Phosphorylation sites in human U2OS osteosarcoma cells under thapsigargin-induced ER stress, with or without PERK inhibition

U2OS osteosarcoma cells were given DMSO, thapsigargin alone for 1 h, or thapsigargin together with a PERK inhibitor for 2 h, and phosphopeptides were enriched from whole-cell digests. Thapsigargin blocks the ER calcium pump SERCA, which empties ER calcium stores and triggers the unfolded protein response. One arm of that response is the kinase PERK, which phosphorylates eIF2α to shut down global translation, so inhibiting PERK separates translation-dependent effects from other consequences of ER stress. The study links this translational attenuation to Chk1 activation and suppression of DNA replication through Claspin and RIF1.

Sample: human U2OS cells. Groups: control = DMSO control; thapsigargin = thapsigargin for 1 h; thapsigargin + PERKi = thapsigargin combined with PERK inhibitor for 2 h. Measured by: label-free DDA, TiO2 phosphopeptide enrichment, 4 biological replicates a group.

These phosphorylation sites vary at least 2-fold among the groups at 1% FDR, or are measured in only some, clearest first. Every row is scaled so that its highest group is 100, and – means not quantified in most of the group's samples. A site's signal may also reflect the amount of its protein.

- NASP S246 – Nuclear autoantigenic sperm protein [P49321] | control = 100, thapsigargin = –, thapsigargin + PERKi = 6
- BRI3BP S248 – BRI3-binding protein [Q8WY22] | control = 13, thapsigargin = 100, thapsigargin + PERKi = –
- LARP6 S396 – La-related protein 6 [Q9BRS8] | control = 100, thapsigargin = 15, thapsigargin + PERKi = 23
- SERBP1 S330 – SERPINE1 mRNA-binding protein 1 [Q8NC51] | control = 10, thapsigargin = 100, thapsigargin + PERKi = 39
- SRRM2 S472 and/or S474 – Serine/arginine repetitive matrix protein 2 [Q9UQ35] | control = 100, thapsigargin = 86, thapsigargin + PERKi = 12
- SYMPK S1243 – Symplekin [Q92797] | control = 100, thapsigargin = 18, thapsigargin + PERKi = 20
- PEA15 S116 – Astrocytic phosphoprotein PEA-15 [Q15121] | control = 19, thapsigargin = 100, thapsigargin + PERKi = 82
- MAP1A S2235 – Microtubule-associated protein 1A [P78559] | control = 100, thapsigargin = 91, thapsigargin + PERKi = 23
- CBX8 S311 – Chromobox protein homolog 8 [Q9HC52] | control = 89, thapsigargin = 18, thapsigargin + PERKi = 100
- RPS10 S146 – Small ribosomal subunit protein eS10 [P46783] | control = 76, thapsigargin = 20, thapsigargin + PERKi = 100
- JUN S63 – Transcription factor Jun [P05412] | control = 37, thapsigargin = 100, thapsigargin + PERKi = 18
- SPAG9 S258 [A0A087X2D8] | control = –, thapsigargin = 100, thapsigargin + PERKi = 17
- DYNC1LI1 T513 – Cytoplasmic dynein 1 light intermediate chain 1 [Q9Y6G9] | control = 28, thapsigargin = 100, thapsigargin + PERKi = 26
- SIPA1L1 S1508 – Signal-induced proliferation-associated 1-like protein 1 [O43166] | control = 100, thapsigargin = 20, thapsigargin + PERKi = 96
- EIF5B S107 – Eukaryotic translation initiation factor 5B [A0A087WUT6] | control = 28, thapsigargin = 100, thapsigargin + PERKi = 93
- CCND2 S271 – G1/S-specific cyclin-D2 [P30279] | control = 100, thapsigargin = 30, thapsigargin + PERKi = 89
- MAP1A S2182 – Microtubule-associated protein 1A [P78559] | control = 85, thapsigargin = 100, thapsigargin + PERKi = 31
- NUPR1 S58 – Nuclear protein 1 [O60356] | control = 100, thapsigargin = 24, thapsigargin + PERKi = 68
- NUP50 S221 – Nuclear pore complex protein Nup50 [Q9UKX7] | control = 38, thapsigargin = 100, thapsigargin + PERKi = 31
- MAP1B S2209 and/or S2211 – Microtubule-associated protein 1B [P46821] | control = 100, thapsigargin = 29, thapsigargin + PERKi = 32
- MAP1B S1427 – Microtubule-associated protein 1B [P46821] | control = 100, thapsigargin = 34, thapsigargin + PERKi = 34
- SPAG9 T217 – C-Jun-amino-terminal kinase-interacting protein 4 [A0A087X2D8] | control = 60, thapsigargin = 100, thapsigargin + PERKi = 31
- RFX7 S1178 – DNA-binding protein RFX7 [Q2KHR2] | control = 78, thapsigargin = 35, thapsigargin + PERKi = 100
- AHNAK S4993 – Neuroblast differentiation-associated protein AHNAK [Q09666] | control = 100, thapsigargin = 89, thapsigargin + PERKi = 35
- RFX1 S159 – MHC class II regulatory factor RFX1 [P22670] | control = 100, thapsigargin = 35, thapsigargin + PERKi = 39
- METTL3 S50 – N6-adenosine-methyltransferase 70 kDa subunit [Q86U44] | control = 49, thapsigargin = 100, thapsigargin + PERKi = 34
- EIF2S2 T111 – Eukaryotic translation initiation factor 2 subunit 2 [P20042] | control = 35, thapsigargin = 100, thapsigargin + PERKi = 36
- STIM1 S660 – Stromal interaction molecule 1 [Q13586] | control = 36, thapsigargin = 100, thapsigargin + PERKi = 84
- NES S564 – Nestin [P48681] | control = 100, thapsigargin = 45, thapsigargin + PERKi = 47

JUN S63, a classic JNK site, is highest with thapsigargin alone and lower when PERK is also inhibited, in line with stress-kinase signalling downstream of ER stress. STIM1 S660 rises in both thapsigargin groups, which fits STIM1's role as the ER calcium sensor activated when stores are depleted. The two treated groups differ in exposure time as well as PERK inhibition, so differences between them are not purely due to the inhibitor.